# Streptococcus pneumoniae strain 180-2 proteome in serum, glucose and galactose media

This profile follows the pneumococcal strain 180-2 across three growth conditions: serum, and chemically defined RPMI medium supplemented with either glucose or galactose. Serum cultures were started from a denser inoculum and incubated for two hours, whereas RPMI cultures were grown from a light inoculum into early exponential phase. Glucose is the preferred sugar of Streptococcus pneumoniae and suppresses pathways for other carbohydrates, including host glycans.

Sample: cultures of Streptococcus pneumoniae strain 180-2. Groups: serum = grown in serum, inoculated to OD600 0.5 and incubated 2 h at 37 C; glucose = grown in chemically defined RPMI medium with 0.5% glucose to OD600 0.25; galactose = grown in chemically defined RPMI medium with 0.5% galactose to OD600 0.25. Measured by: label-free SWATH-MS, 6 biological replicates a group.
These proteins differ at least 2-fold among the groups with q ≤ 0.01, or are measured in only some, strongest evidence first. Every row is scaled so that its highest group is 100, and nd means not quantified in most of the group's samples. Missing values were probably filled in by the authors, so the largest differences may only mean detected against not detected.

| gene or accession | protein | serum | glucose | galactose |
| --- | --- | --- | --- | --- |
| WP_000616545.1 | 50S ribosomal protein L14 | 6 | 100 | 89 |
| WP_000767245.1 | helicase-exonuclease AddAB subunit AddA | 3 | 100 | 98 |
| WP_000156967.1 | PTS system mannose/fructose/N-acetylgalactosamine-transporter subunit IIB | 100 | 7 | 11 |
| WP_000022813.1 | phosphopyruvate hydratase | 9 | 100 | 85 |
| WP_000840137.1 | hypothetical protein | 9 | 89 | 100 |
| WP_001135651.1 | N-acetylmannosamine-6-phosphate 2-epimerase | 100 | 9 | 10 |
| WP_000748889.1 | peptide ABC transporter substrate-binding protein | 10 | 100 | 95 |
| WP_000763967.1 | bifunctional acetaldehyde-CoA/alcohol dehydrogenase | 9 | 68 | 100 |
| WP_127821572.1 | alcohol dehydrogenase AdhP | 11 | 47 | 100 |
| WP_014632427.1 | LPXTG-anchored neuraminidase NanA | 100 | 10 | 10 |
| WP_000852241.1 | hypothetical protein | 100 | 9 | 11 |
| WP_000094616.1 | arginine deiminase | 100 | 9 | 14 |
| WP_001142332.1 | 30S ribosomal protein S12 | 9 | 100 | 77 |
| WP_000805600.1 | 5-(carboxyamino)imidazole ribonucleotide mutase | 13 | 100 | 76 |
| WP_000076479.1 | CoA-binding protein | 100 | 15 | 18 |
| WP_001232780.1 | LPXTG-anchored pullulanase SpuA | 100 | 14 | 16 |
| WP_000697960.1 | response regulator transcription factor | 100 | 4 | 10 |
| WP_079115387.1 | YSIRK-type signal peptide-containing protein | 100 | 15 | 14 |
| WP_000679922.1 | YSIRK-type signal peptide-containing protein | 100 | 16 | 16 |
| WP_000672121.1 | carbohydrate ABC transporter substrate-binding protein | 100 | 16 | 17 |
| WP_000120709.1 | L-lactate oxidase | 100 | 13 | 15 |
| WP_001156527.1 | UDP-glucose 4-epimerase GalE | 18 | 62 | 100 |
| WP_000331493.1 | 50S ribosomal protein L17 | 13 | 100 | 84 |
| WP_127821570.1 | PFL family protein | 100 | 5 | 6 |
| WP_001096743.1 | phosphoglycerate kinase | 11 | 100 | 83 |
| WP_000610745.1 | adenylosuccinate lyase | 20 | 100 | 78 |
| WP_001085675.1 | 50S ribosomal protein L1 | 19 | 100 | 77 |
| WP_000256028.1 | thiol peroxidase | 17 | 92 | 100 |
| WP_001274000.1 | 30S ribosomal protein S20 | 11 | 100 | 86 |
| WP_000766087.1 | 50S ribosomal protein L15 | 13 | 100 | 80 |
| WP_000981526.1 | YbaB/EbfC family nucleoid-associated protein | 100 | 8 | 12 |
| fhs | Formate--tetrahydrofolate ligase | 22 | 100 | 91 |
| WP_000268761.1 | 30S ribosomal protein S16 | 17 | 100 | 95 |
| WP_000182558.1 | phosphoribosylformylglycinamidine cyclo-ligase | 22 | 100 | 83 |
| WP_127821573.1 | type I glutamate--ammonia ligase | 16 | 87 | 100 |
| WP_001843998.1 | carbonic anhydrase | 22 | 100 | 98 |
| WP_000013420.1 | carbamate kinase | 100 | 13 | 15 |
| WP_001156820.1 | alpha-glucosidase | 100 | 22 | 18 |
| WP_000220633.1 | amidophosphoribosyltransferase | 21 | 100 | 85 |
| WP_000109957.1 | CsbD family protein | 100 | 11 | 14 |
| WP_000759902.1 | ABC transporter permease | 9 | 100 | 29 |
| WP_000395918.1 | type 1 glycerol-3-phosphate oxidase | 100 | 23 | 16 |
| SP_0092 | Carbohydrate ABC transporter substrate-binding protein | 100 | 21 | 19 |
| WP_000697294.1 | glycogen synthase GlgA | 100 | 19 | 18 |
| WP_000199536.1 | NADP-specific glutamate dehydrogenase | 18 | 97 | 100 |
| WP_000521423.1 | phosphoglucosamine mutase | 100 | 25 | 27 |
| WP_001037342.1 | PTS lactose transporter subunit IIBC | 100 | 22 | 24 |
| WP_000429299.1 | ribose-5-phosphate isomerase RpiA | 100 | 7 | 16 |
| WP_001040724.1 | elongation factor Tu | 23 | 81 | 100 |
| WP_000157157.1 | lactoylglutathione lyase | 17 | 100 | 74 |
| WP_000701992.1 | dUTP diphosphatase | 14 | 100 | 78 |
| WP_000167082.1 | bifunctional phosphoribosylaminoimidazolecarboxamide formyltransferase/IMP cyclohydrolase | 24 | 100 | 85 |
| WP_000361178.1 | phosphoribosylformylglycinamidine synthase | 25 | 100 | 68 |
| WP_000752696.1 | dihydrolipoamide acetyltransferase | 100 | 25 | 23 |
| WP_000858267.1 | siderophore ABC transporter substrate-binding protein | 100 | 19 | 23 |
| WP_000687073.1 | glucose-1-phosphate adenylyltransferase subunit GlgD | 100 | 22 | 25 |
| WP_000857426.1 | enoyl-[acyl-carrier-protein] reductase FabK | 100 | 23 | 22 |
| WP_000221749.1 | bifunctional hydroxymethylpyrimidine kinase/phosphomethylpyrimidine kinase | 100 | 22 | 24 |
| WP_127821343.1 | fibronectin-binding SSURE repeat adhesin PavB | 100 | 20 | 16 |
| WP_000895048.1 | DUF948 domain-containing protein | 22 | 100 | 79 |
| WP_000143265.1 |  | 100 | 26 | 26 |
| WP_000377893.1 | energy-coupling factor transporter transmembrane protein EcfT | 100 | 10 | 10 |
| WP_000794748.1 | bifunctional hydroxymethylpyrimidine kinase/phosphomethylpyrimidine kinase | 25 | 100 | 80 |
| WP_000917304.1 | co-chaperone GroES | 17 | 100 | 48 |
| WP_000046995.1 | galactokinase | 26 | 12 | 100 |
| WP_000191279.1 | hypothetical protein | 100 | 25 | 20 |
| WP_000061641.1 |  | 100 | 25 | 27 |
| WP_000199380.1 | NADP-dependent glyceraldehyde-3-phosphate dehydrogenase | 17 | 100 | 23 |
| WP_000201898.1 | RNA polymerase sigma factor RpoD | 100 | 27 | 29 |
| WP_000515233.1 | DUF4982 domain-containing protein | 100 | 24 | 42 |
| WP_000350505.1 | N-acetylmuramoyl-L-alanine amidase family protein | 100 | 12 | 21 |
| WP_000257841.1 | acyl carrier protein | 10 | 89 | 100 |
| WP_000875205.1 | hypothetical protein | 100 | 17 | 38 |
| WP_001030357.1 | phage major capsid protein | 100 | 21 | 22 |
| WP_000787276.1 | glucose-1-phosphate adenylyltransferase | 100 | 24 | 26 |
| WP_014678358.1 | HPr kinase/phosphorylase | 23 | 100 | 90 |
| WP_000455303.1 | glycoside hydrolase family 32 protein | 100 | 21 | 15 |
| WP_000686972.1 | Sapep family Mn(2+)-dependent dipeptidase | 100 | 15 | 19 |
| psaA | Manganese ABC transporter substrate-binding lipoprotein PsaA | 23 | 87 | 100 |
| WP_000510591.1 | Asp23/Gls24 family envelope stress response protein | 21 | 100 | 49 |
| WP_000099028.1 | 5-(carboxyamino)imidazole ribonucleotide synthase | 26 | 100 | 79 |
| WP_000542477.1 | aspartate-semialdehyde dehydrogenase | 24 | 100 | 93 |
| WP_000747778.1 | D-alanyl-D-alanine carboxypeptidase family protein | 100 | 37 | 22 |
| WP_000159555.1 | ABC transporter ATP-binding protein | 32 | 97 | 100 |
| WP_001042809.1 | pyruvate kinase | 26 | 100 | 60 |
| WP_000770408.1 | xanthine phosphoribosyltransferase | 18 | 80 | 100 |
| WP_000033102.1 | phosphopentomutase | 100 | 26 | 25 |
| WP_000359036.1 | F0F1 ATP synthase subunit delta | 12 | 100 | 68 |
| amiF | Oligopeptide transport ATP-binding protein AmiF | 32 | 100 | 90 |
| glyA | Serine hydroxymethyltransferase | 30 | 100 | 71 |
| WP_000029272.1 | galactose-6-phosphate isomerase subunit LacA | 17 | 16 | 100 |
| WP_000230399.1 | O-methyltransferase | 100 | 12 | 14 |
| WP_000146947.1 | phosphocarrier protein HPr | 26 | 63 | 100 |
| WP_001006525.1 | DNA starvation/stationary phase protection protein | 25 | 100 | 98 |
| WP_000996639.1 | F0F1 ATP synthase subunit alpha | 100 | 38 | 31 |
| WP_050134921.1 | TRZ/ATZ family protein | 31 | 100 | 73 |
| rplU | Large ribosomal subunit protein bL21 | 23 | 100 | 90 |
| WP_000167765.1 | acetate kinase | 100 | 30 | 44 |
| WP_001229114.1 | tagatose-bisphosphate aldolase | 45 | 19 | 100 |
| WP_000669745.1 | extracellular solute-binding protein | 100 | 18 | 21 |
| WP_000177159.1 | threonine synthase | 34 | 100 | 95 |
| WP_000196416.1 | Fe-S cluster assembly protein SufD | 100 | 24 | 32 |
| WP_000653403.1 | redox-sensing transcriptional repressor Rex | 26 | 100 | 86 |
| WP_000370238.1 | 1,4-alpha-glucan branching protein GlgB | 100 | 20 | 35 |
| WP_001808720.1 | DNA-directed RNA polymerase subunit delta | 19 | 90 | 100 |
| WP_000260666.1 | type I glyceraldehyde-3-phosphate dehydrogenase | 24 | 100 | 89 |
| WP_001162947.1 | dihydrolipoyl dehydrogenase | 100 | 34 | 35 |
| WP_000032550.1 | S-ribosylhomocysteine lyase | 24 | 100 | 81 |
| WP_000692438.1 | homoserine kinase | 21 | 90 | 100 |
| WP_000218054.1 | ketol-acid reductoisomerase | 30 | 100 | 91 |
| WP_001091113.1 | hypothetical protein | 100 | 21 | 21 |
| WP_000179682.1 | type I DNA topoisomerase | 100 | 18 | 22 |
| WP_099975369.1 | PTS sugar transporter subunit IIA | 100 | 21 | 34 |
| WP_000364990.1 | YneF family protein | 12 | 100 | 38 |
| WP_000129715.1 | cystathionine beta-lyase | 100 | 20 | 37 |
| WP_000185282.1 | PTS mannose/fructose/sorbose transporter family subunit IID | 100 | 24 | 41 |
| WP_000772209.1 | phosphoribosylamine--glycine ligase | 33 | 100 | 77 |
| WP_000912474.1 | PTS sugar transporter subunit IIB | 100 | 24 | 29 |
| WP_000811874.1 | phosphorylcholine transferase LicD | 22 | 100 | 92 |
| WP_001015773.1 | metallophosphoesterase | 100 | 23 | 22 |
| WP_000137358.1 | dihydroxy-acid dehydratase | 37 | 100 | 93 |
| WP_000222980.1 | ROK family protein | 100 | 21 | 31 |
| WP_000013542.1 | 50S ribosomal protein L5 | 100 | 38 | 36 |
| WP_000865733.1 | tRNA (adenosine(37)-N6)-threonylcarbamoyltransferase complex dimerization subunit type 1 TsaB | 100 | 17 | 27 |
| WP_000639664.1 | cysteine desulfurase | 100 | 11 | 19 |
| WP_000164302.1 | ROK family protein | 100 | 21 | 37 |
| WP_074186941.1 | PTS trehalose transporter subunit IIBC | 100 | 25 | 32 |
| mnmG | tRNA uridine 5-carboxymethylaminomethyl modification enzyme MnmG | 100 | 34 | 40 |
| WP_001284639.1 | HU family DNA-binding protein | 34 | 85 | 100 |
| WP_000649422.1 | galactose mutarotase | 100 | 26 | 45 |
| WP_001227289.1 | transporter substrate-binding domain-containing protein | 33 | 100 | 74 |
| WP_001130040.1 | hypothetical protein | 27 | 66 | 100 |
| WP_001042995.1 | arginine repressor | 35 | 96 | 100 |
| WP_000873993.1 | lipoate--protein ligase | 100 | 37 | 28 |
| WP_000216436.1 | Asp23/Gls24 family envelope stress response protein | 24 | 98 | 100 |
| WP_000196580.1 | beta-galactosidase | 100 | 31 | 46 |
| WP_001172115.1 | HK97 family phage prohead protease | 100 | 18 | 32 |
| lacB | Galactose-6-phosphate isomerase subunit LacB | 19 | 15 | 100 |
| WP_000571283.1 | ABC transporter ATP-binding protein | 100 | 18 | 16 |
| WP_000048055.1 | 30S ribosomal protein S21 | 20 | 100 | 25 |
| WP_000850184.1 | tRNA (adenosine(37)-N6)-dimethylallyltransferase MiaA | 16 | 100 | 20 |
| WP_001843973.1 | 50S ribosomal protein L30 | 26 | 99 | 100 |
| upp | Uracil phosphoribosyltransferase | 100 | 45 | 41 |
| cap3C | UTP--glucose-1-phosphate uridylyltransferase | 100 | 39 | 65 |
| WP_000797065.1 | Fe-S cluster assembly protein SufB | 100 | 43 | 43 |
| WP_000229085.1 | DEAD/DEAH box helicase | 100 | 28 | 30 |
| WP_001809468.1 | Holliday junction branch migration DNA helicase RuvB | 100 | 17 | 29 |
| WP_000818203.1 | peptide-methionine (R)-S-oxide reductase | 33 | 100 | 88 |
| WP_000177003.1 | UDP-glucose--hexose-1-phosphate uridylyltransferase | 41 | 23 | 100 |
| WP_000747287.1 | 4-alpha-glucanotransferase | 100 | 38 | 22 |
| WP_000795123.1 | acetylxylan esterase | 100 | 25 | 26 |
| WP_000432765.1 | alpha-mannosidase | 100 | 41 | 35 |
| WP_000204733.1 | L-lactate dehydrogenase | 29 | 100 | 94 |
| WP_001036786.1 | DNA/RNA non-specific endonuclease | 100 | 36 | 38 |
| WP_000260636.1 | formate C-acetyltransferase | 29 | 31 | 100 |
| WP_000523249.1 | class 1b ribonucleoside-diphosphate reductase subunit alpha | 43 | 92 | 100 |
| spxB | Pyruvate oxidase | 100 | 30 | 52 |
| WP_000808448.1 | membrane protein | 100 | 28 | 30 |
| WP_000121710.1 | phospho-sugar mutase | 43 | 95 | 100 |
| WP_000160197.1 | 50S ribosomal protein L3 | 37 | 100 | 79 |
| WP_000138517.1 | pyridoxal 5'-phosphate synthase lyase subunit PdxS | 32 | 100 | 63 |
| malX | Maltooligosaccharide ABC transporter solute-binding lipoprotein | 100 | 38 | 34 |
| WP_000018259.1 | glucose-6-phosphate isomerase | 100 | 45 | 45 |
| WP_000782676.1 | adaptor protein MecA | 21 | 100 | 91 |
| WP_000866723.1 | response regulator transcription factor | 100 | 35 | 27 |
| WP_000790743.1 | iron-siderophore ABC transporter substrate-binding protein | 100 | 45 | 45 |
| WP_001269459.1 | aldo/keto reductase family oxidoreductase | 100 | 26 | 46 |
| pyrH | Uridylate kinase | 37 | 100 | 86 |
| WP_000529936.1 | 30S ribosomal protein S3 | 100 | 41 | 43 |
| WP_127821575.1 | nucleoid-associated protein | 100 | 39 | 34 |
| WP_000661000.1 | aminotransferase class I/II-fold pyridoxal phosphate-dependent enzyme | 30 | 79 | 100 |
| WP_000338723.1 | PTS galactitol transporter subunit IIC | 84 | 24 | 100 |
| WP_000762070.1 | DegV family protein | 33 | 100 | 78 |
| WP_000400059.1 | enoyl-CoA hydratase | 31 | 100 | 43 |
| WP_000255113.1 | LD-carboxypeptidase | 32 | 95 | 100 |
| WP_000699369.1 | pyroglutamyl-peptidase I | 31 | 100 | 94 |
| WP_000290417.1 | 50S ribosomal protein L32 | 100 | 26 | 35 |
| WP_001844786.1 | bifunctional methylenetetrahydrofolate dehydrogenase/methenyltetrahydrofolate cyclohydrolase | 100 | 24 | 33 |
| WP_000163932.1 | aminoacyl-tRNA hydrolase | 100 | 19 | 19 |
| WP_000023531.1 | sugar-phosphatase | 100 | 45 | 39 |
| WP_000903553.1 | SIS domain-containing protein | 100 | 38 | 83 |
| WP_000619143.1 | metal ABC transporter ATP-binding protein | 35 | 79 | 100 |
| WP_000046030.1 | nucleotide exchange factor GrpE | 26 | 99 | 100 |
| WP_000742234.1 | peptide ABC transporter substrate-binding protein | 41 | 100 | 97 |
| WP_000465397.1 | preprotein translocase subunit SecY | 22 | 99 | 100 |
| WP_000570244.1 | DUF4649 family protein | 100 | 28 | 28 |
| WP_000065636.1 | ribonuclease J | 42 | 92 | 100 |
| WP_001038476.1 | transporter substrate-binding domain-containing protein | 34 | 74 | 100 |
| WP_001052243.1 | acetyl-CoA carboxylase biotin carboxyl carrier protein | 100 | 33 | 38 |
| WP_001102214.1 | proteinase | 27 | 100 | 68 |
| WP_001092701.1 | arginine--tRNA ligase | 42 | 97 | 100 |
| WP_000887721.1 | cysteine desulfurase | 30 | 100 | 67 |
| WP_000083731.1 | methylenetetrahydrofolate--tRNA-(uracil(54)-C(5))-methyltransferase (FADH(2)-oxidizing) TrmFO | 100 | 38 | 43 |
| WP_001288288.1 | pyruvate formate lyase-activating protein | 35 | 72 | 100 |
| WP_000162354.1 | Cof-type HAD-IIB family hydrolase | 100 | 29 | 30 |
| WP_000078022.1 | DUF1129 domain-containing protein | 100 | 26 | 54 |
| WP_000359282.1 | NCS2 family permease | 100 | 31 | 43 |
| WP_073177482.1 | tRNA dihydrouridine synthase DusB | 100 | 38 | 40 |
| WP_000669493.1 | phosphate-binding protein | 100 | 24 | 25 |
| WP_000767195.1 | DUF1827 family protein | 100 | 52 | 43 |
| WP_000920157.1 | GAF domain-containing protein | 100 | 21 | 23 |
| WP_074186894.1 | glutamate 5-kinase | 100 | 37 | 39 |
| WP_000864061.1 | 3-deoxy-7-phosphoheptulonate synthase | 42 | 90 | 100 |
| WP_000065723.1 | glutamine-hydrolyzing GMP synthase | 47 | 100 | 98 |
| WP_000411764.1 | acetolactate synthase large subunit | 100 | 24 | 21 |
| ply | Pneumolysin | 43 | 100 | 95 |
| WP_001217828.1 | glycerol dehydrogenase | 100 | 40 | 37 |
| rsmH | Ribosomal RNA small subunit methyltransferase H | 100 | 28 | 29 |
| WP_000348123.1 | aquaporin family protein | 43 | 100 | 94 |
| WP_001032501.1 | YSIRK-type signal peptide-containing protein | 100 | 38 | 77 |
| WP_001002359.1 | hypothetical protein | 100 | 36 | 39 |
| WP_000140944.1 | amino acid ABC transporter ATP-binding protein | 100 | 40 | 64 |
| WP_000255769.1 | heat-inducible transcriptional repressor HrcA | 100 | 33 | 45 |
| WP_001140364.1 | DUF4299 family protein | 100 | 32 | 40 |
| WP_000565531.1 | ABC transporter ATP-binding protein | 100 | 18 | 26 |
| WP_000750037.1 | LPXTG cell wall anchor domain-containing protein | 40 | 91 | 100 |
| WP_000390039.1 | HlyC/CorC family transporter | 29 | 100 | 65 |
| WP_000632719.1 | tRNA uridine-5-carboxymethylaminomethyl(34) synthesis GTPase MnmE | 100 | 45 | 41 |
| WP_000499429.1 | noncanonical pyrimidine nucleotidase, YjjG family | 39 | 87 | 100 |
| WP_001123803.1 | bifunctional (p)ppGpp synthetase/guanosine-3',5'-bis(diphosphate) 3'-pyrophosphohydrolase | 100 | 30 | 42 |
| WP_000850024.1 | bifunctional pyr operon transcriptional regulator/uracil phosphoribosyltransferase PyrR | 41 | 100 | 90 |
| WP_000090781.1 | 30S ribosomal protein S13 | 38 | 95 | 100 |
| WP_000124836.1 | 50S ribosomal protein L20 | 100 | 38 | 40 |
| WP_001809310.1 | pur operon repressor | 35 | 86 | 100 |
| WP_000953203.1 | glycosyltransferase | 23 | 82 | 100 |
| WP_001810470.1 | 3-phosphoshikimate 1-carboxyvinyltransferase | 41 | 100 | 100 |
| WP_000331961.1 | ribonuclease J | 39 | 100 | 83 |
| WP_000849383.1 | (d)CMP kinase | 46 | 96 | 100 |
| WP_000736390.1 | transcriptional activator | 100 | 29 | 24 |
| WP_000446526.1 | primosomal protein DnaI | 100 | 34 | 55 |
| WP_000363002.1 | aminoglycoside phosphotransferase | 45 | 100 | 83 |
| WP_000085022.1 | ribulose-phosphate 3-epimerase | 100 | 47 | 37 |
| WP_000219827.1 | LemA family protein | 42 | 100 | 99 |
| WP_000575210.1 | ABC transporter ATP-binding protein | 100 | 37 | 38 |
| WP_000024409.1 | ribosome recycling factor | 100 | 45 | 63 |
| WP_000182975.1 | ABC transporter permease/substrate-binding protein | 100 | 52 | 44 |
| WP_000443573.1 | DUF1797 family protein | 100 | 24 | 65 |
| WP_000507059.1 | IreB family regulatory phosphoprotein | 100 | 44 | 50 |
| WP_000434650.1 | thioredoxin | 100 | 41 | 39 |
| WP_000259249.1 | glutaredoxin-like protein NrdH | 25 | 92 | 100 |
| lacC | Tagatose-6-phosphate kinase | 86 | 36 | 100 |
| WP_000764379.1 | carboxynorspermidine decarboxylase | 34 | 77 | 100 |
| WP_000362440.1 | chorismate mutase | 100 | 31 | 37 |
| WP_001029580.1 | thioredoxin | 100 | 38 | 40 |
| WP_001809189.1 | seryl-tRNA synthetase | 100 | 33 | 55 |
| WP_000171215.1 | alpha,alpha-phosphotrehalase | 100 | 39 | 38 |
| licC | Choline-phosphate cytidylyltransferase | 45 | 100 | 71 |
| WP_000088774.1 | saccharopine dehydrogenase family protein | 36 | 74 | 100 |
| WP_000180494.1 | type I pantothenate kinase | 27 | 67 | 100 |
| WP_000688759.1 | alpha-xylosidase | 100 | 45 | 43 |
| WP_001152106.1 | primosomal protein N' | 100 | 25 | 28 |
| WP_000008788.1 | heavy metal translocating P-type ATPase | 41 | 87 | 100 |
| WP_001118962.1 | metallophosphoesterase | 37 | 100 | 64 |
| WP_000404940.1 | ribonuclease Y | 46 | 100 | 75 |
| WP_001041073.1 | TlyA family RNA methyltransferase | 100 | 26 | 33 |
| WP_001013255.1 | tRNA pseudouridine(55) synthase TruB | 44 | 100 | 82 |
| WP_000916795.1 | large conductance mechanosensitive channel protein MscL | 100 | 67 | 37 |
| WP_001052655.1 | lactoylglutathione lyase | 100 | 28 | 24 |
| WP_000609607.1 | single-stranded DNA-binding protein | 46 | 99 | 100 |
| WP_000568640.1 | elongation factor P | 50 | 100 | 96 |
| WP_000581155.1 | DNA polymerase III subunit beta | 44 | 99 | 100 |
| WP_000171676.1 | GTP pyrophosphokinase family protein | 100 | 30 | 29 |
| WP_000248305.1 | glycyl radical protein | 100 | 54 | 42 |
| WP_000992861.1 | DNA helicase PcrA | 100 | 47 | 45 |
| WP_000423422.1 | GNAT family N-acetyltransferase | 27 | 94 | 100 |
| WP_000520642.1 | response regulator transcription factor | 100 | 46 | 42 |
| WP_001103449.1 | amino acid ABC transporter permease | 37 | 75 | 100 |
| WP_000757369.1 | TlpA family protein disulfide reductase | 100 | 44 | 42 |
| WP_000287927.1 | glycosyltransferase | 45 | 100 | 97 |
| WP_000169249.1 | 6-phospho-beta-galactosidase | 100 | 40 | 47 |
| WP_000185363.1 | ornithine carbamoyltransferase | 100 | 36 | 42 |
| WP_000958770.1 | ATP-binding cassette domain-containing protein | 49 | 100 | 100 |
| WP_001077251.1 | M42 family peptidase | 50 | 100 | 90 |
| WP_000689948.1 | pyridoxal 5'-phosphate synthase glutaminase subunit PdxT | 39 | 100 | 69 |
| WP_000924466.1 | dihydroorotase | 33 | 100 | 83 |
| WP_000673687.1 | NAD(P)H-dependent oxidoreductase | 41 | 70 | 100 |
| WP_001234902.1 | rRNA pseudouridine synthase | 100 | 34 | 49 |
| WP_000278893.1 | response regulator transcription factor | 100 | 30 | 47 |
| WP_000382324.1 | single-stranded-DNA-specific exonuclease RecJ | 100 | 40 | 35 |
| WP_000040911.1 | aminopeptidase P family protein | 100 | 49 | 52 |
| WP_000448724.1 | alpha-ketoacid dehydrogenase subunit beta | 100 | 48 | 48 |
| WP_001844398.1 | helix-turn-helix domain-containing protein | 32 | 100 | 72 |
| WP_000780791.1 | histidine phosphatase family protein | 36 | 100 | 77 |
| WP_000219939.1 | DegV family protein | 43 | 100 | 60 |
| WP_000173358.1 | ABC transporter ATP-binding protein | 100 | 41 | 54 |
| WP_000536449.1 | phosphate ABC transporter ATP-binding protein | 38 | 100 | 34 |
| WP_000882516.1 | ATP-dependent Clp protease ATP-binding subunit | 100 | 59 | 47 |
| WP_000258091.1 | transcription-repair coupling factor | 100 | 32 | 63 |
| WP_000677780.1 | HAD family hydrolase | 100 | 33 | 56 |
| WP_000286557.1 | peptidoglycan bridge formation alanyltransferase MurM | 100 | 37 | 35 |
| WP_000438289.1 | nucleoside-diphosphate kinase | 36 | 100 | 92 |
| WP_000747993.1 | aspartate--ammonia ligase | 50 | 85 | 100 |
| WP_000743630.1 | DUF1846 domain-containing protein | 45 | 100 | 89 |
| WP_000121619.1 | 4-hydroxy-tetrahydrodipicolinate synthase | 40 | 100 | 87 |
| WP_001019003.1 | fructose-bisphosphate aldolase | 50 | 100 | 78 |
| WP_000560726.1 | CBS domain-containing protein | 41 | 98 | 100 |
| WP_000268677.1 | CBS domain-containing protein | 100 | 50 | 67 |
| WP_012386630.1 | DeoR/GlpR transcriptional regulator | 100 | 35 | 44 |
| WP_000500191.1 | 1-acyl-sn-glycerol-3-phosphate acyltransferase | 48 | 100 | 84 |
| WP_001283896.1 | TrkA family potassium uptake protein | 100 | 46 | 49 |
| WP_000415109.1 | NAD(P)H-dependent glycerol-3-phosphate dehydrogenase | 100 | 44 | 60 |
| WP_001018251.1 | 30S ribosomal protein S15 | 34 | 97 | 100 |
| WP_000076776.1 | glycerol kinase | 100 | 49 | 42 |
| WP_000240129.1 | phosphoglycerate mutase | 46 | 100 | 87 |
| WP_000670162.1 | nitroreductase family protein | 100 | 39 | 51 |
| WP_001249309.1 | transcriptional regulator | 44 | 100 | 89 |
| WP_000940733.1 | GTP-sensing pleiotropic transcriptional regulator CodY | 44 | 95 | 100 |
| WP_001172822.1 | HAD family hydrolase | 40 | 100 | 71 |
| WP_001285241.1 | tRNA guanosine(34) transglycosylase Tgt | 100 | 37 | 36 |
| WP_000814650.1 | D-alanine--D-alanine ligase | 42 | 100 | 89 |
| WP_000170216.1 | insulinase family protein | 35 | 40 | 100 |
| WP_000974746.1 | superoxide dismutase | 100 | 42 | 63 |
| WP_000068050.1 | F0F1 ATP synthase subunit epsilon | 40 | 100 | 82 |
| WP_000754546.1 | ABC transporter substrate-binding protein | 100 | 45 | 41 |
| WP_000239146.1 | histone-lysine N-methyltransferase | 100 | 40 | 48 |
| WP_000212522.1 | LacI family DNA-binding transcriptional regulator | 64 | 40 | 100 |
| WP_000691719.1 | enolase | 100 | 43 | 65 |
| WP_001186003.1 | ABC transporter ATP-binding protein | 49 | 100 | 83 |
| WP_001245361.1 | ABC transporter permease | 45 | 66 | 100 |
| WP_000051195.1 | CsbD family protein | 46 | 49 | 100 |
| WP_000510803.1 | phage portal protein | 100 | 56 | 41 |
| WP_000357847.1 | Hsp33 family molecular chaperone HslO | 49 | 100 | 74 |
| WP_001035318.1 | hypothetical protein | 44 | 78 | 100 |
| WP_000974692.1 | D-alanine--D-alanine ligase | 100 | 48 | 51 |
| WP_001050436.1 | adenylate kinase | 100 | 46 | 68 |
| WP_000238266.1 | GntR family transcriptional regulator | 100 | 43 | 46 |
| pyrE | Orotate phosphoribosyltransferase | 100 | 49 | 50 |
| WP_000569211.1 | ABC transporter ATP-binding protein | 49 | 100 | 77 |
| WP_001278167.1 | hypothetical protein | 49 | 100 | 63 |
| WP_000616999.1 | PTS mannose/fructose/sorbose/N-acetylgalactosamine transporter subunit IIC | 100 | 48 | 92 |
| WP_000874201.1 | 30S ribosomal protein S5 | 50 | 96 | 100 |

Serum cultures stand out for host-glycan and amino-sugar enzymes such as neuraminidase NanA, pullulanase SpuA and N-acetylmannosamine-6-phosphate epimerase, together with arginine deiminase and L-lactate oxidase. Galactokinase, tagatose-bisphosphate aldolase and UDP-glucose 4-epimerase GalE peak in galactose, and the fermentative alcohol dehydrogenases AdhE and AdhP are low in serum. Several ribosomal proteins are lower in serum, consistent with a different growth stage there.